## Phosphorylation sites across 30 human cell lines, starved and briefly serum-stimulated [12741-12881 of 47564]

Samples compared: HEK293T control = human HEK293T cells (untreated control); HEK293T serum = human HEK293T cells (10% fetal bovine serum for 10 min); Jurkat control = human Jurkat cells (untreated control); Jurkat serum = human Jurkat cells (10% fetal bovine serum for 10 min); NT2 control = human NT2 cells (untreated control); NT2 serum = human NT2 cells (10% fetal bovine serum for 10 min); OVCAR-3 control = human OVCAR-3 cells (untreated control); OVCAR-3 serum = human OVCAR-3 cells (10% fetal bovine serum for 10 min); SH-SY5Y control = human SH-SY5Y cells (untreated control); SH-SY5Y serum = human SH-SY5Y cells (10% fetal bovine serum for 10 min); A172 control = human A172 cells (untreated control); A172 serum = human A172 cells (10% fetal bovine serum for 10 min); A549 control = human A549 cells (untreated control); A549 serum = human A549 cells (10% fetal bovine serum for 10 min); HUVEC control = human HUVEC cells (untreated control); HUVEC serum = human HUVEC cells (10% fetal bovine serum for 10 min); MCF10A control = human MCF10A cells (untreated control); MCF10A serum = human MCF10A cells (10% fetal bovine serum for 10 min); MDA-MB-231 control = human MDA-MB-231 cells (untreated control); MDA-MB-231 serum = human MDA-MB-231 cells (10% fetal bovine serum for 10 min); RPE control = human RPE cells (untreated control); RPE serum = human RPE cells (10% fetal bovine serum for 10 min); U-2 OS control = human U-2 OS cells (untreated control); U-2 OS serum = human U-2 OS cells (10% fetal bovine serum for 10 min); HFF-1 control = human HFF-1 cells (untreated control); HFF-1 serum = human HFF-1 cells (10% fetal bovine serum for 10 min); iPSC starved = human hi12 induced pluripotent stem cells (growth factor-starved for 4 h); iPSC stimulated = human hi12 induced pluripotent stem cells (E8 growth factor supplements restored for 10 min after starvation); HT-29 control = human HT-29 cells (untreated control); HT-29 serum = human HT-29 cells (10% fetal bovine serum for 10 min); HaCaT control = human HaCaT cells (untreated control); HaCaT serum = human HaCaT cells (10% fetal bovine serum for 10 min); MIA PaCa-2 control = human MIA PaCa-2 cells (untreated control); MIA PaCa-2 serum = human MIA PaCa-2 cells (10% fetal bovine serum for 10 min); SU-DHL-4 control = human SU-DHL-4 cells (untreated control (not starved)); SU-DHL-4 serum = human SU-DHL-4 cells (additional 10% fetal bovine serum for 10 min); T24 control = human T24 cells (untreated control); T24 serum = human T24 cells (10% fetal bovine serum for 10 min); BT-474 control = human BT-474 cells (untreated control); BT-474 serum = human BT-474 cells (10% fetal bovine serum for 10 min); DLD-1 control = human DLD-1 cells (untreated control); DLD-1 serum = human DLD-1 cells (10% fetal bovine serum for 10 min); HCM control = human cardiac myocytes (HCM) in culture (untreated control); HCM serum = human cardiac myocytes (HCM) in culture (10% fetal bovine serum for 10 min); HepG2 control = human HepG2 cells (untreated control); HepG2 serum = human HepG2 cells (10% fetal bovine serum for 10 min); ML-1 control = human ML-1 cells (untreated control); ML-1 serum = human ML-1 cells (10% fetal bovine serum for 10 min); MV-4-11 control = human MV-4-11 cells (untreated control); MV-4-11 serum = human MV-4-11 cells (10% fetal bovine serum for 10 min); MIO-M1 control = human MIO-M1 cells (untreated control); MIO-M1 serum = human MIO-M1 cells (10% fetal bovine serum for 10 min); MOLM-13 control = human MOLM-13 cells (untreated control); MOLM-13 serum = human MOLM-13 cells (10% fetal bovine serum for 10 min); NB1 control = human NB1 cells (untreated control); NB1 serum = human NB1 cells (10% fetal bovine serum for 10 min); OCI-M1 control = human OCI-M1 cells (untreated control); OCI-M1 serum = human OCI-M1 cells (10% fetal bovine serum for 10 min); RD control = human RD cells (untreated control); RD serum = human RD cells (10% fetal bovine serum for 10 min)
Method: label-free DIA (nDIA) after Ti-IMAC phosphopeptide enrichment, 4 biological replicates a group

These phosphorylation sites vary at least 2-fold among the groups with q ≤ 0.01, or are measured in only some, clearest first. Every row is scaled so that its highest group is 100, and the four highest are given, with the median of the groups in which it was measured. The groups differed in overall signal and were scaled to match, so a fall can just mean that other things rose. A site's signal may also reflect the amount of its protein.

| Gene | Residue | Protein id | Levels |
| --- | --- | --- | --- |
| MAST2 | S148 | Q6P0Q8 | HFF-1 control (100), HFF-1 serum (95), HUVEC control (68), HCM serum (62), median of 58 (26) |
| PRRT3 | S777 | Q5FWE3 | A172 serum (100), RPE control (80), A172 control (79), HFF-1 control (76), median of 26 (10) |
| AMPH | T260 | P49418 | A172 control (100), A172 serum (93), MIO-M1 serum (77), U-2 OS control (60), median of 16 (18) |
| ABCF1 | S621 | Q8NE71 | MCF10A control (100), MCF10A serum (98), HepG2 serum (94), HepG2 control (86), median of 60 (21) |
| HNRNPLL | S68 | Q8WVV9 | SH-SY5Y serum (100), SH-SY5Y control (91), iPSC starved (75), RD serum (72), median of 52 (41) |
| ACO1 | T628 | P21399 | HepG2 control (100), HepG2 serum (94), MCF10A control (46), MDA-MB-231 serum (38), median of 24 (15) |
| RANBP2 | T2504 | P49792 | U-2 OS serum (100), MOLM-13 serum (66), RPE serum (63), MOLM-13 control (44), median of 34 (11) |
| RSRC2 | T220 | Q7L4I2 | Jurkat serum (100), Jurkat control (68), MDA-MB-231 control (62), NT2 control (61), median of 56 (11) |
| BOD1L1 | S266 | Q8NFC6 | SU-DHL-4 control (100), SU-DHL-4 serum (97), MIA PaCa-2 control (69), MIA PaCa-2 serum (65), median of 20 (25) |
| SNX15 | T148 | Q9NRS6 | BT-474 control (100), BT-474 serum (90), MIO-M1 control (64), MIO-M1 serum (35), median of 60 (7) |
| NEURL4 | S902 | Q96JN8 | A172 serum (100), A172 control (90), NB1 control (90), NB1 serum (87), median of 44 (15) |
| MKI67 | T1315 | P46013 | U-2 OS control (100), U-2 OS serum (81), DLD-1 serum (80), MIA PaCa-2 serum (76), median of 60 (33) |
| LIN9 | T297 | Q5TKA1 | DLD-1 serum (100), OCI-M1 serum (96), OCI-M1 control (94), NB1 control (83), median of 58 (20) |
| CABLES1 | T415 | Q8TDN4 | BT-474 control (100), MIO-M1 serum (94), BT-474 serum (90), HCM serum (78), median of 52 (22) |
| TNS3 | S953 | Q68CZ2 | RPE control (100), HFF-1 serum (58), HFF-1 control (54), HepG2 serum (50), median of 38 (15) |
| LIN54 | T280 | Q6MZP7 | NB1 control (100), NB1 serum (92), DLD-1 control (84), MOLM-13 serum (74), median of 34 (48) |
| PLEC | S4389 | Q15149 | MDA-MB-231 serum (100), A172 serum (74), A172 control (63), ML-1 control (53), median of 60 (11) |
| APC | S111 | P25054 | HEK293T control (100), A549 serum (96), HEK293T serum (96), OVCAR-3 control (74), median of 50 (20) |
| FBRSL1 | S977 | Q9HCM7 | BT-474 control (100), BT-474 serum (93), SH-SY5Y control (33), OVCAR-3 control (29), median of 36 (8) |
| VCL | S357 | P18206 | HFF-1 control (100), HFF-1 serum (86), RPE control (55), HUVEC control (52), median of 48 (11) |
| PDLIM5 | S332 | Q96HC4 | A549 serum (100), HCM serum (84), HUVEC serum (76), A549 control (73), median of 36 (4) |
| HID1 | S670 | Q8IV36 | BT-474 control (100), BT-474 serum (94), HT-29 serum (38), OVCAR-3 serum (38), median of 18 (12) |
| KNOP1 | S265 | Q1ED39 | iPSC stimulated (100), iPSC starved (89), NT2 control (76), NT2 serum (66), median of 52 (14) |
| VAC14 | T11 | Q08AM6 | HUVEC control (100), HUVEC serum (68), HCM control (43), HCM serum (39), median of 54 (10) |
| ALKBH5 | S252 | Q6P6C2 | SU-DHL-4 control (100), SU-DHL-4 serum (85), MOLM-13 control (65), MOLM-13 serum (53), median of 38 (20) |
| CASKIN2 | S695 | Q8WXE0 | HUVEC control (100), HUVEC serum (90), HFF-1 control (86), HFF-1 serum (74), median of 54 (28) |
| TSNARE1 | S378 | Q96NA8 | MOLM-13 control (100), MV-4-11 control (81), MOLM-13 serum (77), MV-4-11 serum (66), median of 54 (5) |
| ATP5F1A | S53 | P25705 | MV-4-11 serum (100), MV-4-11 control (95), HepG2 serum (75), HepG2 control (73), median of 28 (20) |
| ATG13 | S355 | O75143 | RPE serum (100), A549 control (93), A549 serum (88), RPE control (87), median of 52 (40) |
| SPEN | T1826 | Q96T58 | HEK293T control (100), HEK293T serum (89), HT-29 serum (85), HT-29 control (82), median of 60 (23) |
| GAK | S16 | O14976 | Jurkat control (100), Jurkat serum (59), HFF-1 serum (24), HT-29 serum (19), median of 40 (4) |
| MCM9 | S915 | Q9NXL9 | HEK293T serum (100), HEK293T control (78), A549 serum (67), DLD-1 serum (56), median of 60 (20) |
| GBF1 | S1785 | Q92538 | HCM serum (100), RPE serum (74), HFF-1 serum (60), U-2 OS serum (47), median of 60 (16) |
| CEP55 | S436 | Q53EZ4 | MIO-M1 control (100), HUVEC control (94), T24 control (83), MIO-M1 serum (80), median of 52 (23) |
| ESYT1 | Y927 | Q9BSJ8 | RPE serum (100), MOLM-13 control (90), U-2 OS serum (89), MOLM-13 serum (80), median of 50 (26) |
| KIAA1671 | S1224 | Q9BY89 | MCF10A control (100), RPE control (95), HaCaT control (64), MCF10A serum (59), median of 34 (14) |
| TLNRD1 | S5 | Q9H1K6 | ML-1 control (100), ML-1 serum (96), U-2 OS control (71), HUVEC control (66), median of 38 (35) |
| KIF26B | S1021 | Q2KJY2 | NB1 serum (100), NB1 control (81), SH-SY5Y control (24), SH-SY5Y serum (22), median of 6 (22) |
| LIMK1 | S210 | P53667 | SU-DHL-4 serum (100), SU-DHL-4 control (91), OCI-M1 serum (61), OCI-M1 control (59), median of 60 (15) |
| NR3C1 | S134 | P04150 | T24 serum (100), SU-DHL-4 serum (38), HaCaT serum (36), T24 control (34), median of 20 (8) |
| BUB3 | S48 | O43684 | OCI-M1 serum (100), OCI-M1 control (83), SU-DHL-4 control (82), MV-4-11 serum (68), median of 26 (12) |
| VRK2 | S396 | Q86Y07 | U-2 OS serum (100), U-2 OS control (82), A549 control (27), A549 serum (23), median of 30 (6) |
| HGS | S240 | O14964 | MDA-MB-231 serum (100), U-2 OS serum (94), U-2 OS control (80), T24 serum (63), median of 30 (20) |
| PFKM | S377 | P08237 | NB1 control (100), NB1 serum (96), ML-1 control (62), ML-1 serum (55), median of 50 (12) |
| DECR2 | S289 | Q9NUI1 | HFF-1 control (100), MCF10A serum (68), MCF10A control (66), HUVEC control (62), median of 32 (15) |
| FOXN3 | S349 | O00409 | iPSC stimulated (100), iPSC starved (87), HepG2 control (70), HepG2 serum (60), median of 32 (27) |
| ERCC5 | S563 | P28715 | Jurkat control (100), SU-DHL-4 serum (87), Jurkat serum (86), MOLM-13 serum (83), median of 18 (19) |
| RIF1 | S2172 | Q5UIP0 | OCI-M1 control (100), MOLM-13 control (85), OCI-M1 serum (85), DLD-1 control (81), median of 58 (14) |
| MTCL1 | S87 | Q9Y4B5 | T24 control (100), HCM control (77), HCM serum (69), HFF-1 serum (64), median of 34 (24) |
| TTF1 | S65 | Q15361 | Jurkat control (100), Jurkat serum (99), BT-474 serum (66), NT2 serum (57), median of 54 (28) |
| SLC44A1 | S644 | Q8WWI5 | MV-4-11 control (100), MV-4-11 serum (98), HCM control (67), BT-474 control (52), median of 54 (19) |
| RAPGEF2 | S1116 | Q9Y4G8 | HFF-1 control (100), RPE control (55), HUVEC control (51), OCI-M1 control (39), median of 36 (9) |
| STIM2 | S626 | Q9P246 | SU-DHL-4 control (100), SU-DHL-4 serum (78), NB1 serum (46), NB1 control (44), median of 58 (10) |
| BAZ2B | S1618 | Q9UIF8 | U-2 OS serum (100), MV-4-11 serum (91), MV-4-11 control (86), U-2 OS control (61), median of 48 (9) |
| NOSIP | S36 | Q9Y314 | MV-4-11 serum (100), T24 serum (99), MV-4-11 control (85), BT-474 serum (74), median of 52 (7) |
| DYNC1LI1 | S398 | Q9Y6G9 | T24 control (100), RD serum (87), RD control (87), MDA-MB-231 serum (86), median of 60 (34) |
| TSTD2 | S269 | Q5T7W7 | OCI-M1 control (100), OCI-M1 serum (80), iPSC stimulated (59), iPSC starved (58), median of 50 (19) |
| TOP2A | S4 | P11388 | A549 control (100), A549 serum (95), iPSC starved (65), iPSC stimulated (61), median of 60 (30) |
| ZCCHC17 | S114 | Q9NP64 | SU-DHL-4 serum (100), NT2 control (82), MIO-M1 serum (70), SU-DHL-4 control (68), median of 60 (16) |
| MIA3 | S1906 | Q5JRA6 | BT-474 control (100), BT-474 serum (85), OCI-M1 serum (81), OCI-M1 control (68), median of 60 (28) |
| CHLSN | S59 | Q9BRJ6 | U-2 OS serum (100), A549 control (96), A549 serum (94), U-2 OS control (93), median of 60 (40) |
| CLASP1 | S545 | Q7Z460 | SH-SY5Y control (100), SU-DHL-4 control (66), SU-DHL-4 serum (64), Jurkat control (48), median of 54 (14) |
| BACH1 | S196 | O14867 | DLD-1 control (100), DLD-1 serum (95), RD control (88), HepG2 control (84), median of 52 (31) |
| CLIP2 | T177 | Q9UDT6 | HFF-1 control (100), HCM control (97), HCM serum (53), MIO-M1 control (52), median of 54 (15) |
| TTC28 | S2398 | Q96AY4 | NB1 control (100), SH-SY5Y control (90), SH-SY5Y serum (76), NB1 serum (67), median of 48 (12) |
| PLEKHN1 | S35 | Q494U1 | ML-1 serum (100), HFF-1 serum (85), RPE control (83), RPE serum (83), median of 46 (33) |
| TRPS1 | S830 | Q9UHF7 | BT-474 serum (100), BT-474 control (96), HCM control (86), HCM serum (84), median of 36 (12) |
| PKP3 | S134 | Q9Y446 | MCF10A control (100), MCF10A serum (92), HaCaT serum (87), OVCAR-3 control (21), median of 16 (10) |
| PKN1 | T353 | Q16512 | OCI-M1 control (100), OCI-M1 serum (98), HUVEC serum (65), MV-4-11 serum (58), median of 30 (17) |
| CHD1 | S1385 | O14646 | DLD-1 serum (100), U-2 OS serum (83), OCI-M1 serum (75), MV-4-11 serum (50), median of 24 (20) |
| TNKS1BP1 | S429 | Q9C0C2 | MCF10A control (100), HFF-1 control (82), MCF10A serum (79), HaCaT serum (75), median of 60 (12) |
| THRAP3 | S575 | Q9Y2W1 | RPE serum (100), HFF-1 serum (73), HCM serum (54), U-2 OS serum (38), median of 60 (12) |
| ACVR2A | S184 | P27037 | HepG2 control (100), HepG2 serum (100), DLD-1 serum (73), NT2 serum (68), median of 54 (21) |
| ARL3 | S5 | P36405 | MIO-M1 serum (100), HCM control (74), ML-1 serum (65), RPE serum (47), median of 34 (16) |
| MIER1 | S377 | Q8N108 | NT2 control (100), NT2 serum (69), HEK293T control (66), MOLM-13 control (61), median of 60 (11) |
| EIF4A3 | T163 | P38919 | DLD-1 serum (100), DLD-1 control (99), OCI-M1 serum (79), HEK293T control (79), median of 60 (37) |
| TFRC | S10 | P02786 | OVCAR-3 control (100), OVCAR-3 serum (97), HepG2 control (21), MOLM-13 control (20), median of 28 (7) |
| TNS3 | S732 | Q68CZ2 | RPE serum (100), RPE control (80), MIA PaCa-2 serum (60), MIA PaCa-2 control (50), median of 54 (17) |
| GPBP1L1 | S442 | Q9HC44 | HT-29 control (100), HCM control (98), BT-474 control (97), HCM serum (77), median of 46 (21) |
| RAE1 | S2 | P78406 | BT-474 control (100), BT-474 serum (99), iPSC starved (51), iPSC stimulated (44), median of 42 (11) |
| MOB4 | S147 | Q9Y3A3 | HFF-1 serum (100), MIO-M1 serum (85), OVCAR-3 control (75), T24 control (39), median of 52 (10) |
| RERE | S679 | Q9P2R6 | OVCAR-3 serum (100), iPSC starved (62), OVCAR-3 control (60), iPSC stimulated (60), median of 60 (16) |
| PLCG1 | S1263 | P19174 | iPSC stimulated (100), NT2 serum (82), U-2 OS control (64), U-2 OS serum (57), median of 58 (15) |
| INTS1 | S104 | Q8N201 | SU-DHL-4 serum (100), SU-DHL-4 control (99), HT-29 control (63), HaCaT control (61), median of 44 (33) |
| L3MBTL1 | S117 | Q9Y468 | U-2 OS control (100), U-2 OS serum (99), HepG2 control (61), HepG2 serum (59), median of 58 (14) |
| CDC42SE2 | S43 | Q9NRR3 | MCF10A control (100), SU-DHL-4 serum (93), SU-DHL-4 control (93), MCF10A serum (78), median of 42 (26) |
| RBL2 | S1059 | Q08999 | MV-4-11 serum (100), MIA PaCa-2 serum (94), U-2 OS control (91), MIO-M1 control (89), median of 48 (23) |
| TONSL | S719 | Q96HA7 | MDA-MB-231 serum (100), MDA-MB-231 control (92), HEK293T control (85), MOLM-13 control (80), median of 58 (29) |
| RAD51C | S20 | O43502 | HEK293T control (100), HEK293T serum (95), Jurkat serum (73), BT-474 serum (70), median of 44 (18) |
| PARD3 | S25 | Q8TEW0 | A549 serum (100), A549 control (97), MCF10A control (90), MCF10A serum (79), median of 40 (13) |
| TAB2 | S350 | Q9NYJ8 | U-2 OS serum (100), MIO-M1 serum (75), HCM serum (73), RPE serum (69), median of 36 (12) |
| PI4KB | S266 | Q9UBF8 | NB1 serum (100), NB1 control (99), HEK293T control (75), HEK293T serum (72), median of 58 (16) |
| KDF1 | S137 | Q8NAX2 | HaCaT control (100), HaCaT serum (54), HT-29 serum (40), DLD-1 control (39), median of 18 (15) |
| ZNF2 | S119 | Q9BSG1 | MV-4-11 serum (100), MV-4-11 control (98), OCI-M1 control (24), HepG2 serum (23), median of 18 (11) |
| IMMT | S113 | Q16891 | NB1 control (100), NB1 serum (93), ML-1 control (52), HepG2 serum (49), median of 36 (19) |
| WBP1L | S173 | Q9NX94 | HCM control (100), HCM serum (91), RPE serum (85), RPE control (67), median of 56 (15) |
| VPS13C | S3753 | Q709C8 | T24 serum (100), HCM control (93), MOLM-13 control (89), MOLM-13 serum (88), median of 56 (16) |
| CNK3/IPCEF1 | Y354 | G9CGD6 | MCF10A serum (100), HFF-1 serum (49), OCI-M1 serum (45), T24 serum (36), median of 34 (7) |
| KIF14 | S12 | Q15058 | HEK293T control (100), HaCaT control (59), MIO-M1 control (53), HaCaT serum (44), median of 60 (19) |
| SON | S1952 | P18583 | MV-4-11 control (100), A549 control (94), RPE control (89), HepG2 serum (87), median of 52 (41) |
| RBL1 | S615 | P28749 | MV-4-11 serum (100), MDA-MB-231 serum (92), MV-4-11 control (92), DLD-1 serum (91), median of 40 (19) |
| ZC3H13 | S875 | Q5T200 | MOLM-13 control (100), MV-4-11 control (90), SH-SY5Y control (90), SU-DHL-4 serum (87), median of 60 (36) |
| ANKLE2 | S528 | Q86XL3 | T24 control (100), BT-474 control (97), NB1 control (96), MOLM-13 serum (93), median of 60 (38) |
| PRRC2B | S168 | Q5JSZ5 | HEK293T serum (100), iPSC stimulated (92), OVCAR-3 control (88), iPSC starved (79), median of 60 (29) |
| SH3D19 | S150 | Q5HYK7 | HFF-1 serum (100), HCM serum (73), HCM control (57), HFF-1 control (46), median of 46 (5) |
| HSPA8 | S85 | P11142 | Jurkat control (100), Jurkat serum (74), iPSC stimulated (68), iPSC starved (67), median of 50 (27) |
| WDR24 | T581 | Q96S15 | HaCaT control (100), OVCAR-3 serum (79), BT-474 control (71), BT-474 serum (70), median of 60 (25) |
| KRT18 | S312 | P05783 | A549 control (100), A549 serum (73), DLD-1 control (68), DLD-1 serum (66), median of 30 (12) |
| CDK16 | S119 | Q00536 | HUVEC control (100), HUVEC serum (86), HFF-1 serum (39), MIO-M1 serum (35), median of 60 (16) |
| TTK | S258 | P33981 | OVCAR-3 control (100), iPSC stimulated (28), iPSC starved (28), HEK293T serum (22), median of 24 (7) |
| CEP170B | S1574 | Q9Y4F5 | HaCaT control (100), MCF10A control (96), MCF10A serum (81), HT-29 control (58), median of 34 (23) |
| RBL2 | T401 | Q08999 | MV-4-11 serum (100), MV-4-11 control (99), MOLM-13 control (88), MOLM-13 serum (85), median of 54 (19) |
| MAP1A | S155 | P78559 | ML-1 serum (100), ML-1 control (79), MIO-M1 serum (43), MIO-M1 control (17), median of 18 (4) |
| MDC1 | S1033 | Q14676 | Jurkat serum (100), Jurkat control (90), SU-DHL-4 control (68), U-2 OS control (53), median of 36 (16) |
| NCAPH | S15 | Q15003 | U-2 OS control (100), HEK293T serum (88), T24 control (82), U-2 OS serum (80), median of 36 (36) |
| PRRC2A | T1347 | P48634 | NB1 serum (100), NB1 control (88), SH-SY5Y control (68), HEK293T control (62), median of 58 (29) |
| MAPK8IP3 | S585 | Q9UPT6 | NB1 serum (100), NB1 control (92), SH-SY5Y control (30), SH-SY5Y serum (28), median of 32 (4) |
| IQCE | S300 | Q6IPM2 | HFF-1 control (100), RPE control (58), MIO-M1 control (47), HCM control (41), median of 26 (11) |
| OTUD5 | S165 | Q96G74 | A172 serum (100), MDA-MB-231 control (70), MIA PaCa-2 control (65), A172 control (62), median of 52 (13) |
| C2orf49 | T230 | Q9BVC5 | RD serum (100), RD control (99), MOLM-13 serum (45), MOLM-13 control (42), median of 58 (14) |
| WDTC1 | S227 | Q8N5D0 | SH-SY5Y serum (100), MV-4-11 serum (93), Jurkat control (90), MV-4-11 control (84), median of 52 (16) |
| MDC1 | T1466 | Q14676 | MOLM-13 serum (100), DLD-1 control (97), OCI-M1 control (94), MOLM-13 control (92), median of 56 (31) |
| BAZ2B | S681 | Q9UIF8 | MV-4-11 serum (100), A549 serum (94), MV-4-11 control (83), U-2 OS control (80), median of 30 (17) |
| ACBD6 | S106 | Q9BR61 | OCI-M1 serum (100), Jurkat serum (79), iPSC starved (79), Jurkat control (79), median of 46 (20) |
| PARD3 | S174 | Q8TEW0 | A549 control (100), A549 serum (97), ML-1 serum (87), U-2 OS control (85), median of 54 (56) |
| JCAD | S1194 | Q9P266 | HFF-1 serum (100), HUVEC serum (74), HUVEC control (40), U-2 OS serum (30), median of 20 (4) |
| MIER1 | S483 | Q8N108 | U-2 OS serum (100), T24 serum (99), A172 serum (70), MCF10A serum (70), median of 58 (27) |
| ARFIP1 | S76 | P53367 | MDA-MB-231 serum (100), RD serum (54), ML-1 serum (52), T24 serum (47), median of 26 (24) |
| CUX1 | S1059 | P39880 | ML-1 control (100), ML-1 serum (97), Jurkat serum (83), Jurkat control (81), median of 58 (35) |
| USP31 | S1060 | Q70CQ4 | HepG2 control (100), HepG2 serum (92), HUVEC control (78), HUVEC serum (65), median of 28 (19) |
| YAF2 | S167 | Q8IY57 | SU-DHL-4 control (100), SH-SY5Y control (68), Jurkat control (68), SU-DHL-4 serum (56), median of 46 (16) |
| ARHGAP8 | S455 | P85298 | DLD-1 control (100), BT-474 serum (73), BT-474 control (64), iPSC starved (51), median of 22 (14) |
| IFNAR2 | S400 | P48551 | SU-DHL-4 serum (100), MV-4-11 serum (95), SU-DHL-4 control (84), MV-4-11 control (77), median of 58 (17) |
| MKNK1 | S226 | Q9BUB5 | MOLM-13 serum (100), MOLM-13 control (95), MCF10A control (85), MCF10A serum (75), median of 40 (25) |
| RBBP8NL | S645 | Q8NC74 | HT-29 control (100), HT-29 serum (99), BT-474 serum (61), BT-474 control (60), median of 12 (26) |
| PLPPR4 | S472 | Q7Z2D5 | SH-SY5Y serum (100), SH-SY5Y control (99), HFF-1 serum (34), HFF-1 control (32), median of 14 (7) |
| BRD10 | S606 | Q5HYC2 | OCI-M1 control (100), OCI-M1 serum (100), MCF10A serum (90), RPE serum (83), median of 36 (46) |
| SRRT | S718 | Q9BXP5 | OCI-M1 control (100), OCI-M1 serum (83), MOLM-13 serum (62), MOLM-13 control (56), median of 30 (15) |
| HERC1 | S1502 | Q15751 | HaCaT control (100), HaCaT serum (66), OCI-M1 control (56), OVCAR-3 control (54), median of 24 (24) |
| ACTN1 | Y246 | P12814 | HCM control (100), HCM serum (85), A172 serum (76), A172 control (73), median of 48 (16) |
| PPP1R12B | S447 | O60237 | ML-1 serum (100), ML-1 control (83), HFF-1 control (82), MCF10A control (81), median of 52 (14) |